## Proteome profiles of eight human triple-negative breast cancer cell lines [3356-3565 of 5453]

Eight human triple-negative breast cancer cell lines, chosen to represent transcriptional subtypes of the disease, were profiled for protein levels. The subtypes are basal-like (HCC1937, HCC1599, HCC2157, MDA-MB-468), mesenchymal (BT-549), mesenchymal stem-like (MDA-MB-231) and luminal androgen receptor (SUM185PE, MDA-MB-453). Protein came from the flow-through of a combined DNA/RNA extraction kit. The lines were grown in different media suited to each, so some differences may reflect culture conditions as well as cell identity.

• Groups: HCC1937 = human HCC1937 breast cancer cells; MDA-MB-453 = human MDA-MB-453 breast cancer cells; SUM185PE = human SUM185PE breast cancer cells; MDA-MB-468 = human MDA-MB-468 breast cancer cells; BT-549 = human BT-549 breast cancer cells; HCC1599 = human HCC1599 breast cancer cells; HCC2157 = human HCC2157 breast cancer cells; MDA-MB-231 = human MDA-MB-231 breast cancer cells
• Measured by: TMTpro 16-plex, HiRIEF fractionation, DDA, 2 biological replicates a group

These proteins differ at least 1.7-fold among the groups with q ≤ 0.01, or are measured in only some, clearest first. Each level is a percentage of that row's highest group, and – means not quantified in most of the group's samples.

gene	description	HCC1937	MDA-MB-453	SUM185PE	MDA-MB-468	BT-549	HCC1599	HCC2157	MDA-MB-231
FAM171A1	Protein FAM171A1	49	49	47	46	100	56	56	58
HEATR6	HEAT repeat-containing protein 6	45	67	40	48	52	90	100	70
ERCC5	DNA excision repair protein ERCC-5	100	63	69	76	57	64	37	53
LEO1	RNA polymerase-associated protein LEO1	45	100	40	32	31	75	46	29
FANCL	FA complementation group L	52	60	46	55	58	58	100	53
PXYLP1	2-phosphoxylose phosphatase 1	57	58	100	66	52	72	62	48
OMA1	Metalloendopeptidase OMA1, mitochondrial	59	69	72	79	59	48	100	68
HPDL	4-hydroxyphenylpyruvate dioxygenase-like protein	76	47	46	60	50	75	100	43
DLAT	dihydrolipoamide S-acetyltransferase	56	64	67	66	45	64	100	75
BAG3	BAG family molecular chaperone regulator 3	100	43	50	55	81	39	35	79
C8orf33	UPF0488 protein C8orf33	100	39	31	61	62	46	35	40
NBN	Nibrin	58	83	41	51	62	76	100	69
MCRIP2	MAPK regulated corepressor interacting protein 2	100	94	92	66	49	44	78	48
KDM6A	lysine demethylase 6A	58	86	100	62	58	68	32	72
ZNF48	Zinc finger protein 48	100	92	59	50	48	66	42	45
ARHGEF2	Rho guanine nucleotide exchange factor 2	57	65	46	73	90	100	98	81
ZRANB2	Zinc finger Ran-binding domain-containing protein 2	72	47	84	63	100	65	100	60
RERE	Arginine-glutamic acid dipeptide repeats protein	58	100	59	58	69	46	49	55
DDX28	Probable ATP-dependent RNA helicase DDX28	50	63	48	56	69	65	100	57
FASTKD1	FAST kinase domain-containing protein 1, mitochondrial	60	52	39	65	51	61	100	42
SCAF8	SR-related and CTD-associated factor 8	55	80	64	66	53	100	36	56
METTL8	methyltransferase 8, methylcytidine	49	100	42	51	52	64	58	43
CSNK1E	Casein kinase I isoform epsilon	47	67	100	43	76	68	56	59
TBC1D17	TBC1 domain family member 17	44	100	52	62	40	46	46	60
GMPR2	GMP reductase 2	86	75	90	56	62	49	68	100
NEDD8-MDP1	NEDD8-MDP1 readthrough	100	43	69	42	61	36	33	48
ZBTB10	Zinc finger and BTB domain-containing protein 10	49	45	62	56	95	100	74	53
GGT7	Glutathione hydrolase 7	55	100	51	57	79	75	46	50
PTPN18	Tyrosine-protein phosphatase non-receptor type 18	97	59	42	100	59	96	66	62
GCLC	Glutamate--cysteine ligase catalytic subunit	48	50	38	100	44	73	58	72
SCRN3	Secernin-3	66	100	63	61	51	57	50	66
CUEDC2	CUE domain-containing protein 2	65	56	56	79	100	83	33	73
STK26	serine/threonine kinase 26	96	99	61	99	43	94	100	71
FGD6	FYVE, RhoGEF and PH domain containing 6	67	81	74	86	45	45	40	100
DTX2	deltex E3 ubiquitin ligase 2	45	48	35	46	100	56	43	59
AUTS2	activator of transcription and developmental regulator AUTS2	53	100	66	69	57	94	88	42
B4GALT3	Beta-1,4-galactosyltransferase 3	75	86	46	59	63	65	100	39
WDR3	WD repeat-containing protein 3	33	42	40	57	47	65	100	56
SEC14L2	SEC14-like protein 2	57	47	62	100	63	47	79	54
PNPT1	Polyribonucleotide nucleotidyltransferase 1, mitochondrial	56	50	63	59	49	100	97	51
DUS1L	tRNA-dihydrouridine(16/17) synthase [NAD(P)(+)]-like	54	59	62	63	46	56	100	49
MRM1	rRNA methyltransferase 1, mitochondrial	100	87	51	71	48	97	91	84
PRCP	prolylcarboxypeptidase	58	67	47	58	54	52	100	85
GPR39	G-protein coupled receptor 39	76	100	32	88	85	38	74	87
MMAA	metabolism of cobalamin associated A	51	67	100	66	51	54	96	58
FNTA	Protein farnesyltransferase/geranylgeranyltransferase type-1 subunit alpha	66	60	100	43	64	70	57	61
ATL2	Atlastin-2	39	40	57	67	40	100	78	57
TRAFD1	TRAF-type zinc finger domain-containing protein 1	100	37	51	51	56	38	32	35
KIAA0930	Uncharacterized protein KIAA0930	47	61	100	55	69	80	89	55
GLMN	Glomulin	100	61	49	95	90	68	71	66
CACNB3	Voltage-dependent L-type calcium channel subunit beta-3	58	100	97	73	79	94	97	53
PDPK1	3-phosphoinositide dependent protein kinase 1	65	90	100	49	65	67	53	65
ROMO1	Reactive oxygen species modulator 1	42	88	45	91	55	100	71	85
CSPP1	centrosome and spindle pole associated protein 1	78	49	37	56	100	59	43	50
CTU2	Cytoplasmic tRNA 2-thiolation protein 2	100	57	50	76	63	54	59	88
RABGEF1	Rab5 GDP/GTP exchange factor	58	87	100	68	84	54	53	74
PDK2	[Pyruvate dehydrogenase (acetyl-transferring)] kinase isozyme 2, mitochondrial	86	100	77	46	56	67	80	67
C6orf89	Bombesin receptor-activated protein C6orf89	69	52	50	46	100	74	90	51
MTFR1	mitochondrial fission regulator 1	70	80	99	46	73	82	100	38
BPTF	Nucleosome-remodeling factor subunit BPTF	46	100	61	47	39	65	43	44
ZHX1	Zinc fingers and homeoboxes protein 1	80	100	69	49	73	95	75	63
ENSP00000439065.2	novel protein	100	49	72	60	96	44	88	55
CLSTN1	Calsyntenin-1	54	62	65	44	71	56	100	59
SOAT1	Sterol O-acyltransferase 1	43	35	37	55	75	55	75	100
FGFRL1	Fibroblast growth factor receptor-like 1	45	49	54	45	100	65	45	48
HMGCR	3-hydroxy-3-methylglutaryl-coenzyme A reductase	38	38	45	36	79	49	100	42
DAAM1	Disheveled-associated activator of morphogenesis 1	45	68	100	55	43	59	50	43
ANO8	Anoctamin-8	44	43	62	100	47	59	34	44
FNTB	Protein farnesyltransferase subunit beta	60	79	100	40	59	66	54	66
PICALM	phosphatidylinositol binding clathrin assembly protein	60	60	53	63	59	43	48	100
CCDC51	Mitochondrial potassium channel	76	91	67	52	68	74	100	57
AKAP17A	A-kinase anchor protein 17A	87	100	67	54	36	46	55	49
CHMP4C	Charged multivesicular body protein 4c	75	62	83	62	37	100	70	39
IGF2R	Cation-independent mannose-6-phosphate receptor	40	49	85	49	100	40	47	68
XXYLT1	Xyloside xylosyltransferase 1	71	62	73	65	100	55	42	61
GINS3	DNA replication complex GINS protein PSF3	100	57	43	57	69	44	47	39
HROB	Homologous recombination OB-fold protein	78	65	48	70	68	100	67	85
PRKAB2	5'-AMP-activated protein kinase subunit beta-2	53	55	61	62	49	100	75	54
TBC1D8B	TBC1 domain family member 8B	55	51	84	54	58	100	74	76
RAVER1	ribonucleoprotein, PTB binding 1	59	75	49	100	59	68	74	57
CDC42BPG	Serine/threonine-protein kinase MRCK gamma	52	89	83	100	37	72	97	43
TANC2	Protein TANC2	35	36	47	36	44	47	64	100
KPNA4	karyopherin subunit alpha 4	100	47	66	67	73	51	59	59
JMJD6	jumonji domain containing 6, arginine demethylase and lysine hydroxylase	54	42	40	44	41	77	100	37
KDM5B	lysine demethylase 5B	45	66	86	60	62	100	77	44
HPF1	Histone PARylation factor 1	75	100	45	89	79	78	94	76
CCNT2	Cyclin-T2	46	100	48	45	37	44	59	51
RALBP1	RalA-binding protein 1	100	59	68	56	35	74	32	49
MARCHF5	E3 ubiquitin-protein ligase MARCHF5	35	49	42	54	57	42	100	56
ENSP00000402783.1	novel protein	75	48	83	52	100	69	77	63
MSI2	RNA-binding protein Musashi homolog 2	93	55	78	60	43	100	71	37
RBKS	Ribokinase	54	64	36	55	36	51	54	100
EPPK1	epiplakin 1	49	55	100	71	30	66	42	35
AKR7A2	Aflatoxin B1 aldehyde reductase member 2	70	100	91	48	50	60	73	73
EPN3	Epsin-3	98	100	91	60	43	85	58	40
ACADVL	Very long-chain specific acyl-CoA dehydrogenase, mitochondrial	100	43	81	88	81	45	77	67
CYB5A	Cytochrome b5	59	92	72	100	53	50	44	59
SMARCD2	SWI/SNF related, matrix associated, actin dependent regulator of chromatin, subfamily d, member 2	62	100	82	55	43	68	61	51
PATJ	InaD-like protein	85	100	75	87	39	73	59	55
TSPAN3	Tetraspanin-3	58	36	55	47	100	56	47	64
DAGLB	diacylglycerol lipase beta	40	45	57	54	100	38	45	65
ADAT3	adenosine deaminase tRNA specific 3	50	54	57	41	100	48	44	56
YTHDF3	YTH N6-methyladenosine RNA binding protein 3	62	60	56	49	100	87	82	52
MPZL1	Myelin protein zero-like protein 1	68	50	60	78	100	71	56	47
TATDN3	Deoxyribonuclease TATDN3	50	38	49	44	38	100	37	39
BBS7	BBSome complex member BBS7	48	57	41	45	62	55	46	100
FNBP1L	Formin-binding protein 1-like	59	100	83	86	54	87	46	50
FOXM1	Forkhead box protein M1	100	67	44	65	92	52	51	59
CBX7	chromobox 7	74	62	100	48	72	74	46	55
TRUB2	Pseudouridylate synthase TRUB2, mitochondrial	50	54	58	60	49	62	100	58
STAM	Signal transducing adapter molecule 1	61	45	67	42	100	58	69	71
CREG1	Protein CREG1	95	74	70	100	48	72	93	55
SGSH	N-sulphoglucosamine sulphohydrolase	62	69	78	57	43	46	100	89
RUSC1	AP-4 complex accessory subunit RUSC1	50	98	100	66	71	68	78	58
POLR1E	DNA-directed RNA polymerase I subunit RPA49	59	61	46	64	99	75	100	76
USP43	Ubiquitin carboxyl-terminal hydrolase 43	92	43	98	80	54	93	100	68
SUPT5H	Transcription elongation factor SPT5	43	44	41	58	40	100	38	43
PPME1	Protein phosphatase methylesterase 1	48	57	54	90	51	65	65	100
NMRAL1	NmrA-like family domain-containing protein 1	74	87	73	47	89	50	100	70
NELFCD	Negative elongation factor C/D	49	70	65	48	57	100	80	60
FLCN	Folliculin	44	64	68	54	100	56	63	81
AGK	acylglycerol kinase	55	54	54	53	72	50	100	71
RFFL	ring finger and FYVE like domain containing E3 ubiquitin protein ligase	100	51	43	55	41	37	37	51
ACSF2	Medium-chain acyl-CoA ligase ACSF2, mitochondrial	99	82	36	75	30	51	36	100
PDZK1IP1	PDZK1-interacting protein 1	100	42	35	91	41	47	49	40
HYLS1	Centriolar and ciliogenesis-associated protein HYLS1	88	62	38	92	94	60	64	100
ELP4	Elongator complex protein 4	53	86	46	85	67	79	61	100
FOXRED2	FAD-dependent oxidoreductase domain-containing protein 2	38	100	38	64	63	42	74	40
TMEM68	DGAT1/2-independent enzyme synthesizing storage lipids	53	57	61	46	59	72	100	54
PI4KB	Phosphatidylinositol 4-kinase beta	47	86	55	57	71	77	100	62
C17orf49	chromosome 17 open reading frame 49	77	32	46	42	100	58	48	69
ETHE1	Persulfide dioxygenase ETHE1, mitochondrial	83	57	73	100	44	42	44	58
MAP2K5	Dual specificity mitogen-activated protein kinase kinase 5	70	100	60	61	44	98	69	66
LRRC8B	leucine rich repeat containing 8 VRAC subunit B	58	55	53	75	62	97	100	39
ALDOA	Fructose-bisphosphate aldolase A	100	96	61	46	61	41	41	57
HEBP2	Heme-binding protein 2	68	54	89	76	42	100	42	48
TUBD1	Tubulin delta chain	47	100	48	44	48	56	57	47
C17orf75	Protein Njmu-R1	77	79	76	59	50	100	57	84
PCLO	Protein piccolo	53	42	50	42	46	100	68	62
DDR1	Epithelial discoidin domain-containing receptor 1	83	68	67	100	53	82	86	51
DDX51	ATP-dependent RNA helicase DDX51	45	48	52	58	47	74	100	54
LIN54	Protein lin-54 homolog	54	100	48	51	61	61	50	54
INPP5B	Type II inositol 1,4,5-trisphosphate 5-phosphatase	42	51	43	100	40	48	59	54
SUN1	SUN domain-containing protein 1	46	44	55	41	78	33	36	100
SARS1	Serine--tRNA ligase, cytoplasmic	58	63	59	75	100	48	70	81
COLGALT1	Procollagen galactosyltransferase 1	68	41	44	72	100	51	66	69
VILL	Villin-like protein	65	39	100	64	43	43	59	50
LRPAP1	Alpha-2-macroglobulin receptor-associated protein	54	36	62	44	100	46	57	55
DCLRE1B	5' exonuclease Apollo	65	98	44	66	71	86	100	56
LRRC8A	Volume-regulated anion channel subunit LRRC8A	63	42	58	60	100	68	63	72
HDAC11	histone deacetylase 11	52	63	79	45	47	50	100	57
BLVRA	Biliverdin reductase A	73	65	98	96	59	56	50	100
SPECC1	Cytospin-B	82	41	60	65	100	37	38	68
BCL3	B-cell lymphoma 3 protein	71	82	81	99	100	38	55	56
ACAD9	Complex I assembly factor ACAD9, mitochondrial	58	46	72	43	49	52	100	48
VAMP7	Vesicle-associated membrane protein 7	37	64	58	80	100	35	52	59
MMACHC	metabolism of cobalamin associated C	57	65	44	70	100	63	68	58
GARS1	Glycine--tRNA ligase	49	47	100	69	72	45	48	81
IDH1	Isocitrate dehydrogenase [NADP] cytoplasmic	100	78	59	81	45	50	59	51
MAD2L1	Mitotic spindle assembly checkpoint protein MAD2A	57	94	47	58	99	84	99	100
PKN3	Serine/threonine-protein kinase N3	78	59	55	67	100	50	55	84
ARMCX5	Armadillo repeat-containing X-linked protein 5	79	100	72	92	76	66	48	81
PPP4R1	Serine/threonine-protein phosphatase 4 regulatory subunit 1	61	59	49	100	61	53	44	70
SEMA4C	Semaphorin-4C	59	53	97	55	72	100	93	60
SEMA4B	Semaphorin-4B	63	52	49	47	83	100	75	62
ANKS1A	Ankyrin repeat and SAM domain-containing protein 1A	50	44	61	68	51	68	100	66
MSANTD2	Myb/SANT-like DNA-binding domain-containing protein 2	59	56	56	69	76	45	49	100
ROCK1	Rho-associated protein kinase 1	100	48	95	82	59	60	35	95
ENTPD5	Nucleoside diphosphate phosphatase ENTPD5	70	86	100	54	62	54	54	62
ZMYM2	Zinc finger MYM-type protein 2	50	94	52	47	58	78	100	45
RASSF1	Ras association domain-containing protein 1	67	42	42	98	100	55	46	62
MAN2A1	Alpha-mannosidase 2	35	56	91	57	87	34	68	100
TIMM21	Mitochondrial import inner membrane translocase subunit Tim21	50	70	64	83	100	84	94	63
LIAS	Lipoyl synthase, mitochondrial	68	46	64	49	69	100	67	48
METAP2	Methionine aminopeptidase 2	59	78	68	89	55	39	42	100
AGPS	Alkyldihydroxyacetonephosphate synthase, peroxisomal	70	56	54	68	41	44	46	100
CRY2	Cryptochrome-2	51	100	71	53	50	54	51	54
KIF18B	Kinesin-like protein KIF18B	62	72	39	55	65	100	55	64
NAPA	Alpha-soluble NSF attachment protein	65	100	88	62	85	51	62	59
RSAD1	Radical S-adenosyl methionine domain-containing protein 1, mitochondrial	50	71	52	53	43	100	70	50
CARS2	Probable cysteine--tRNA ligase, mitochondrial	67	58	82	100	71	73	44	76
INCENP	Inner centromere protein	100	61	39	51	47	66	37	52
FTSJ1	tRNA (cytidine(32)/guanosine(34)-2'-O)-methyltransferase	57	60	47	100	84	53	77	78
MMADHC	Cobalamin trafficking protein CblD	71	64	44	100	56	55	54	62
EAPP	E2F-associated phosphoprotein	100	70	63	51	70	61	38	57
CEP55	Centrosomal protein of 55 kDa	69	35	36	53	100	44	38	80
BUB1	Mitotic checkpoint serine/threonine-protein kinase BUB1	63	62	41	65	75	80	62	100
NET1	Neuroepithelial cell-transforming gene 1 protein	56	65	49	64	73	94	100	63
TDG	thymine DNA glycosylase	55	62	100	46	51	52	54	46
CASTOR2	Cytosolic arginine sensor for mTORC1 subunit 2	43	49	100	51	49	44	61	46
ABTB2	Ankyrin repeat and BTB/POZ domain-containing protein 2	43	50	51	100	57	59	55	58
PWWP2B	PWWP domain-containing protein 2B	85	63	100	56	45	73	66	50
TINCR	Ubiquitin domain-containing protein TINCR	100	37	56	58	34	51	63	30
RCC1L	RCC1-like G exchanging factor-like protein	50	58	53	54	61	54	100	75
ENAH	Protein enabled homolog	98	41	48	60	54	100	67	40
TMEM231	transmembrane protein 231	51	46	61	47	82	57	79	100
HSPE1	10 kDa heat shock protein, mitochondrial	100	37	44	42	34	58	45	34
ADNP	Activity-dependent neuroprotector homeobox protein	48	100	69	53	49	77	72	49
TC2N	Tandem C2 domains nuclear protein	49	100	69	44	37	43	61	41
MFAP1	Microfibrillar-associated protein 1	100	75	77	62	39	64	29	50
NEU1	Sialidase-1	47	63	100	62	62	55	77	82
TMEM128	Transmembrane protein 128	30	59	59	61	37	100	57	58
SPIRE1	Protein spire homolog 1	66	64	67	75	80	54	42	100
AK1	Adenylate kinase isoenzyme 1	100	50	54	42	34	60	56	48
GPRC5A	Retinoic acid-induced protein 3	53	38	100	57	72	42	43	85
HERC5	E3 ISG15--protein ligase HERC5	78	43	38	43	69	100	70	100
HGH1	Protein HGH1 homolog	100	50	43	37	59	52	42	36
FAM50B	Protein FAM50B	65	65	56	100	58	84	75	50
GNA15	Guanine nucleotide-binding protein subunit alpha-15	64	64	61	71	49	51	48	100
MAST2	microtubule associated serine/threonine kinase 2	50	55	79	53	100	63	59	58